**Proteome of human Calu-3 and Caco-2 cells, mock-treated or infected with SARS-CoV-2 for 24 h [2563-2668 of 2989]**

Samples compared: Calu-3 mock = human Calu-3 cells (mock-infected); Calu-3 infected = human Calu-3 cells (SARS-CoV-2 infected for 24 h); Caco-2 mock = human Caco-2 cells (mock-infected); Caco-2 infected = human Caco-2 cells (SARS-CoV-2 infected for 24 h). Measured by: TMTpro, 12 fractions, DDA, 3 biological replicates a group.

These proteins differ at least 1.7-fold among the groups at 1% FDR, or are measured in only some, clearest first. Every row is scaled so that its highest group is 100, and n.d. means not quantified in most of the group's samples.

  Telomeric repeat-binding factor 1 (TERF1): Calu-3 mock = 70, Calu-3 infected = 49, Caco-2 mock = 82, Caco-2 infected = 100
  rRNA-processing protein UTP23 homolog (UTP23): Calu-3 mock = 100, Calu-3 infected = 74, Caco-2 mock = 53, Caco-2 infected = 53
  Alpha-ketoglutarate dehydrogenase component 4 (KGD4): Calu-3 mock = 100, Calu-3 infected = 77, Caco-2 mock = 57, Caco-2 infected = 62
  Brefeldin A-inhibited guanine nucleotide-exchange protein 1 (ARFGEF1): Calu-3 mock = 57, Calu-3 infected = 100, Caco-2 mock = 70, Caco-2 infected = 69
  Peroxiredoxin-like 2C (PRXL2C): Calu-3 mock = 70, Calu-3 infected = 54, Caco-2 mock = 100, Caco-2 infected = 87
  Receptor-type tyrosine-protein phosphatase H (PTPRH): Calu-3 mock = 98, Calu-3 infected = 100, Caco-2 mock = 54, Caco-2 infected = 41
  Neurogenic locus notch homolog protein 3 (NOTCH3): Calu-3 mock = 79, Calu-3 infected = 53, Caco-2 mock = 100, Caco-2 infected = 85
  UbiA prenyltransferase domain-containing protein 1 (UBIAD1): Calu-3 mock = 100, Calu-3 infected = 91, Caco-2 mock = 51, Caco-2 infected = 58
  Mothers against decapentaplegic homolog 5 (SMAD5): Calu-3 mock = 57, Calu-3 infected = 55, Caco-2 mock = 100, Caco-2 infected = 95
  Eukaryotic translation elongation factor 1 epsilon-1 (EEF1E1): Calu-3 mock = 46, Calu-3 infected = 62, Caco-2 mock = 88, Caco-2 infected = 100
  Reticulophagy regulator 2 (RETREG2): Calu-3 mock = 100, Calu-3 infected = 93, Caco-2 mock = 56, Caco-2 infected = 62
  Eukaryotic translation initiation factor 4E (EIF4E): Calu-3 mock = 56, Calu-3 infected = 75, Caco-2 mock = 100, Caco-2 infected = 100
  Serine incorporator 1 (SERINC1): Calu-3 mock = 100, Calu-3 infected = 55, Caco-2 mock = 57, Caco-2 infected = 52
  Kinesin-like protein KIF1B (KIF1B): Calu-3 mock = 58, Calu-3 infected = 62, Caco-2 mock = 100, Caco-2 infected = 96
  Peptidyl-prolyl cis-trans isomerase FKBP1A (FKBP1A): Calu-3 mock = 57, Calu-3 infected = 81, Caco-2 mock = 96, Caco-2 infected = 100
  WAS protein family homolog 2 (WASH2P): Calu-3 mock = 56, Calu-3 infected = 83, Caco-2 mock = 100, Caco-2 infected = 96
  Protein NDRG2 (NDRG2): Calu-3 mock = 37, Calu-3 infected = 40, Caco-2 mock = 90, Caco-2 infected = 100
  V-type immunoglobulin domain-containing suppressor of T-cell activation (VSIR): Calu-3 mock = 100, Calu-3 infected = 79, Caco-2 mock = 28, Caco-2 infected = 27
  TBC1 domain family member 17 (TBC1D17): Calu-3 mock = 52, Calu-3 infected = 81, Caco-2 mock = 92, Caco-2 infected = 100
  Large ribosomal subunit protein mL65 (MRPS30): Calu-3 mock = 100, Calu-3 infected = 82, Caco-2 mock = 54, Caco-2 infected = 56
  Actin-binding LIM protein 1 (ABLIM1): Calu-3 mock = 100, Calu-3 infected = 83, Caco-2 mock = 55, Caco-2 infected = 56
  Tetraspanin-6 (TSPAN6): Calu-3 mock = 100, Calu-3 infected = 56, Caco-2 mock = 76, Caco-2 infected = 77
  Collagen alpha-2(V) chain (COL5A2): Calu-3 mock = 45, Calu-3 infected = 47, Caco-2 mock = 100, Caco-2 infected = 67
  Signal-induced proliferation-associated 1-like protein 3 (SIPA1L3): Calu-3 mock = 100, Calu-3 infected = 85, Caco-2 mock = 59, Caco-2 infected = 57
  Ribosome-recycling factor, mitochondrial (MRRF): Calu-3 mock = 100, Calu-3 infected = 78, Caco-2 mock = 56, Caco-2 infected = 61
  Large ribosomal subunit protein mL62 (MRPL58): Calu-3 mock = 100, Calu-3 infected = 72, Caco-2 mock = 50, Caco-2 infected = 56
  TBC1 domain family member 8 (TBC1D8): Calu-3 mock = 100, Calu-3 infected = 70, Caco-2 mock = 53, Caco-2 infected = 48
  NFU1 iron-sulfur cluster scaffold homolog, mitochondrial (NFU1): Calu-3 mock = 71, Calu-3 infected = 54, Caco-2 mock = 95, Caco-2 infected = 100
  Polyprenal reductase (SRD5A3): Calu-3 mock = 100, Calu-3 infected = 70, Caco-2 mock = 51, Caco-2 infected = 45
  Ubiquitin carboxyl-terminal hydrolase 33 (USP33): Calu-3 mock = 100, Calu-3 infected = 62, Caco-2 mock = 58, Caco-2 infected = 52
  Beta-1,4-galactosyltransferase 7 (B4GALT7): Calu-3 mock = 100, Calu-3 infected = 74, Caco-2 mock = 56, Caco-2 infected = 59
  Isocitrate dehydrogenase [NAD] subunit beta, mitochondrial (IDH3B): Calu-3 mock = 100, Calu-3 infected = 78, Caco-2 mock = 55, Caco-2 infected = 55
  E3 ubiquitin-protein ligase ARIH2 (ARIH2): Calu-3 mock = 56, Calu-3 infected = 86, Caco-2 mock = 91, Caco-2 infected = 100
  Protein C-mannosyl-transferase DPY19L3 (DPY19L3): Calu-3 mock = 100, Calu-3 infected = 83, Caco-2 mock = 60, Caco-2 infected = 55
  Zinc finger protein 219 (ZNF219): Calu-3 mock = 54, Calu-3 infected = 62, Caco-2 mock = 100, Caco-2 infected = 99
  Zinc finger protein 816 (ZNF816): Calu-3 mock = 94, Calu-3 infected = 49, Caco-2 mock = 100, Caco-2 infected = 92
  Transcription termination factor 3, mitochondrial (MTERF3): Calu-3 mock = 100, Calu-3 infected = 78, Caco-2 mock = 58, Caco-2 infected = 55
  Chronophin (PDXP): Calu-3 mock = 58, Calu-3 infected = 100, Caco-2 mock = 74, Caco-2 infected = 74
  Ribosomal protein S6 kinase alpha-1 (RPS6KA1): Calu-3 mock = 55, Calu-3 infected = 100, Caco-2 mock = 83, Caco-2 infected = 86
  Aminoacyl tRNA synthase complex-interacting multifunctional protein 2 (AIMP2): Calu-3 mock = 56, Calu-3 infected = 82, Caco-2 mock = 98, Caco-2 infected = 100
  Nucleotide triphosphate diphosphatase NUDT15 (NUDT15): Calu-3 mock = 30, Calu-3 infected = 71, Caco-2 mock = 100, Caco-2 infected = 86
  Paxillin (PXN): Calu-3 mock = 55, Calu-3 infected = 80, Caco-2 mock = 99, Caco-2 infected = 100
  Nicotinamide/nicotinic acid mononucleotide adenylyltransferase 1 (NMNAT1): Calu-3 mock = 100, Calu-3 infected = 63, Caco-2 mock = 56, Caco-2 infected = 55
  Formin-binding protein 1-like (FNBP1L): Calu-3 mock = 56, Calu-3 infected = 100, Caco-2 mock = 95, Caco-2 infected = 99
  Atlastin-1 (ATL1): Calu-3 mock = 100, Calu-3 infected = 98, Caco-2 mock = 49, Caco-2 infected = 54
  Serine racemase (SRR): Calu-3 mock = 62, Calu-3 infected = 55, Caco-2 mock = 100, Caco-2 infected = 94
  NADH dehydrogenase [ubiquinone] 1 subunit C2 (NDUFC2): Calu-3 mock = 100, Calu-3 infected = 74, Caco-2 mock = 58, Caco-2 infected = 59
  Choline/ethanolaminephosphotransferase 1 (CEPT1): Calu-3 mock = 100, Calu-3 infected = 86, Caco-2 mock = 55, Caco-2 infected = 59
  WD repeat-containing protein 37 (WDR37): Calu-3 mock = 52, Calu-3 infected = 68, Caco-2 mock = 88, Caco-2 infected = 100
  Nuclear ubiquitous casein and cyclin-dependent kinase substrate 1 (NUCKS1): Calu-3 mock = 56, Calu-3 infected = 100, Caco-2 mock = 68, Caco-2 infected = 71
  E3 ubiquitin-protein ligase RNF128 (RNF128): Calu-3 mock = 100, Calu-3 infected = 53, Caco-2 mock = 75, Caco-2 infected = 83
  WD repeat-containing protein 44 (WDR44): Calu-3 mock = 58, Calu-3 infected = 100, Caco-2 mock = 71, Caco-2 infected = 69
  Histone deacetylase complex subunit SAP30 (SAP30): Calu-3 mock = 100, Calu-3 infected = 81, Caco-2 mock = 58, Caco-2 infected = 57
  Homeobox protein TGIF1 (TGIF1): Calu-3 mock = 100, Calu-3 infected = 56, Caco-2 mock = 81, Caco-2 infected = 84
  E3 ubiquitin-protein ligase RING1 (RING1): Calu-3 mock = 100, Calu-3 infected = 87, Caco-2 mock = 58, Caco-2 infected = 57
  Cadherin-6 (CDH6): Calu-3 mock = 54, Calu-3 infected = 64, Caco-2 mock = 100, Caco-2 infected = 100
  Cleavage stimulation factor subunit 2 (CSTF2): Calu-3 mock = 100, Calu-3 infected = 80, Caco-2 mock = 59, Caco-2 infected = 58
  Ethanolaminephosphotransferase 1 (SELENOI): Calu-3 mock = 100, Calu-3 infected = 90, Caco-2 mock = 56, Caco-2 infected = 57
  Zinc finger CCHC domain-containing protein 3 (ZCCHC3): Calu-3 mock = 53, Calu-3 infected = 60, Caco-2 mock = 100, Caco-2 infected = 97
  RING finger protein 141 (RNF141): Calu-3 mock = 55, Calu-3 infected = 63, Caco-2 mock = 100, Caco-2 infected = 96
  GPI ethanolamine phosphate transferase 2, catalytic subunit (PIGG): Calu-3 mock = 100, Calu-3 infected = 76, Caco-2 mock = 60, Caco-2 infected = 53
  Prostaglandin reductase 2 (PTGR2): Calu-3 mock = 57, Calu-3 infected = 78, Caco-2 mock = 98, Caco-2 infected = 100
  S-adenosylmethionine synthase isoform type-2 (MAT2A): Calu-3 mock = 59, Calu-3 infected = 100, Caco-2 mock = 54, Caco-2 infected = 55
  Zinc finger protein 552 (ZNF552): Calu-3 mock = 83, Calu-3 infected = 55, Caco-2 mock = 100, Caco-2 infected = 93
  Aminoacyl tRNA synthase complex-interacting multifunctional protein 1 (AIMP1): Calu-3 mock = 57, Calu-3 infected = 86, Caco-2 mock = 100, Caco-2 infected = 95
  Complex I assembly factor TIMMDC1, mitochondrial (TIMMDC1): Calu-3 mock = 100, Calu-3 infected = 54, Caco-2 mock = 70, Caco-2 infected = 62
  Protein unc-119 homolog B (UNC119B): Calu-3 mock = 54, Calu-3 infected = 75, Caco-2 mock = 100, Caco-2 infected = 89
  tRNA-dihydrouridine(47) synthase [NAD(P)(+)]-like (DUS3L): Calu-3 mock = 53, Calu-3 infected = 54, Caco-2 mock = 100, Caco-2 infected = 100
  Histone acetyltransferase KAT8 (KAT8): Calu-3 mock = 100, Calu-3 infected = 79, Caco-2 mock = 60, Caco-2 infected = 52
  Retrotransposon Gag-like protein 8C (RTL8C): Calu-3 mock = 67, Calu-3 infected = 53, Caco-2 mock = 100, Caco-2 infected = 70
  Transcription elongation factor A protein 3 (TCEA3): Calu-3 mock = 64, Calu-3 infected = 58, Caco-2 mock = 98, Caco-2 infected = 100
  Protein arginine N-methyltransferase 7 (PRMT7): Calu-3 mock = 43, Calu-3 infected = 51, Caco-2 mock = 85, Caco-2 infected = 100
  Transport and Golgi organization protein 1 homolog (MIA3): Calu-3 mock = 100, Calu-3 infected = 76, Caco-2 mock = 56, Caco-2 infected = 62
  Receptor tyrosine-protein kinase erbB-3 (ERBB3): Calu-3 mock = 100, Calu-3 infected = 75, Caco-2 mock = 51, Caco-2 infected = 50
  Nidogen-1 (NID1): Calu-3 mock = 54, Calu-3 infected = 55, Caco-2 mock = 90, Caco-2 infected = 100
  Interferon regulatory factor 2-binding protein 2 (IRF2BP2): Calu-3 mock = 84, Calu-3 infected = 55, Caco-2 mock = 100, Caco-2 infected = 100
  Acidic leucine-rich nuclear phosphoprotein 32 family member A (ANP32A): Calu-3 mock = 48, Calu-3 infected = 100, Caco-2 mock = 67, Caco-2 infected = 69
  Large ribosomal subunit protein uL11m (MRPL11): Calu-3 mock = 100, Calu-3 infected = 73, Caco-2 mock = 57, Caco-2 infected = 61
  RNA-binding protein 4 (RBM4): Calu-3 mock = 65, Calu-3 infected = 55, Caco-2 mock = 100, Caco-2 infected = 97
  Dynactin subunit 3 (DCTN3): Calu-3 mock = 54, Calu-3 infected = 78, Caco-2 mock = 100, Caco-2 infected = 88
  Small ribosomal subunit protein mS40 (MRPS18B): Calu-3 mock = 90, Calu-3 infected = 100, Caco-2 mock = 58, Caco-2 infected = 57
  Cyclic GMP-AMP synthase (CGAS): Calu-3 mock = 100, Calu-3 infected = 97, Caco-2 mock = 55, Caco-2 infected = 60
  Lysine--tRNA ligase (KARS1): Calu-3 mock = 57, Calu-3 infected = 83, Caco-2 mock = 96, Caco-2 infected = 100
  CAP-Gly domain-containing linker protein 1 (CLIP1): Calu-3 mock = 57, Calu-3 infected = 100, Caco-2 mock = 86, Caco-2 infected = 85
  Pre-B-cell leukemia transcription factor 1 (PBX1): Calu-3 mock = 51, Calu-3 infected = 48, Caco-2 mock = 100, Caco-2 infected = 83
  DNA repair nuclease/redox regulator APEX1 (APEX1): Calu-3 mock = 54, Calu-3 infected = 90, Caco-2 mock = 100, Caco-2 infected = 99
  Centromere protein H (CENPH): Calu-3 mock = 73, Calu-3 infected = 55, Caco-2 mock = 100, Caco-2 infected = 96
  Adenylyl cyclase-associated protein 2 (CAP2): Calu-3 mock = 53, Calu-3 infected = 61, Caco-2 mock = 95, Caco-2 infected = 100
  5-taurinomethyluridine-[tRNA] synthase subunit MTO1, mitochondrial (MTO1): Calu-3 mock = 100, Calu-3 infected = 76, Caco-2 mock = 56, Caco-2 infected = 56
  Eukaryotic translation initiation factor 3 subunit M (EIF3M): Calu-3 mock = 55, Calu-3 infected = 83, Caco-2 mock = 99, Caco-2 infected = 100
  Transcription factor SOX-6 (SOX6): Calu-3 mock = 81, Calu-3 infected = 54, Caco-2 mock = 95, Caco-2 infected = 100
  Probable C-mannosyltransferase DPY19L4 (DPY19L4): Calu-3 mock = 100, Calu-3 infected = 67, Caco-2 mock = 52, Caco-2 infected = 57
  Mitochondrial fission factor (MFF): Calu-3 mock = 70, Calu-3 infected = 57, Caco-2 mock = 89, Caco-2 infected = 100
  Phosphoglycerate kinase 2 (PGK2): Calu-3 mock = 50, Calu-3 infected = 100, Caco-2 mock = 74, Caco-2 infected = 57
  Surfeit locus protein 2 (SURF2): Calu-3 mock = 44, Calu-3 infected = 57, Caco-2 mock = 86, Caco-2 infected = 100
  Transcription factor E4F1 (E4F1): Calu-3 mock = 53, Calu-3 infected = 45, Caco-2 mock = 100, Caco-2 infected = 81
  Ubiquitin-conjugating enzyme E2 J1 (UBE2J1): Calu-3 mock = 100, Calu-3 infected = 68, Caco-2 mock = 55, Caco-2 infected = 60
  Lysine-specific demethylase 3A (KDM3A): Calu-3 mock = 71, Calu-3 infected = 56, Caco-2 mock = 100, Caco-2 infected = 89
  Receptor-type tyrosine-protein phosphatase F (PTPRF): Calu-3 mock = 100, Calu-3 infected = 58, Caco-2 mock = 82, Caco-2 infected = 74
  Protein FAM162A (FAM162A): Calu-3 mock = 100, Calu-3 infected = 62, Caco-2 mock = 56, Caco-2 infected = 57
  Unconventional myosin-XVIIIa (MYO18A): Calu-3 mock = 80, Calu-3 infected = 100, Caco-2 mock = 57, Caco-2 infected = 56
  RING1 and YY1-binding protein (RYBP): Calu-3 mock = 100, Calu-3 infected = 80, Caco-2 mock = 63, Caco-2 infected = 48
  Deubiquitinase OTUD6B (OTUD6B): Calu-3 mock = 57, Calu-3 infected = 97, Caco-2 mock = 95, Caco-2 infected = 100
  Ceramide glucosyltransferase (UGCG): Calu-3 mock = 100, Calu-3 infected = 75, Caco-2 mock = 48, Caco-2 infected = 52
  Glutamyl-tRNA(Gln) amidotransferase subunit C, mitochondrial (GATC): Calu-3 mock = 100, Calu-3 infected = 69, Caco-2 mock = 53, Caco-2 infected = 53
  Heterogeneous nuclear ribonucleoproteins A2/B1 (HNRNPA2B1): Calu-3 mock = 100, Calu-3 infected = 73, Caco-2 mock = 57, Caco-2 infected = 60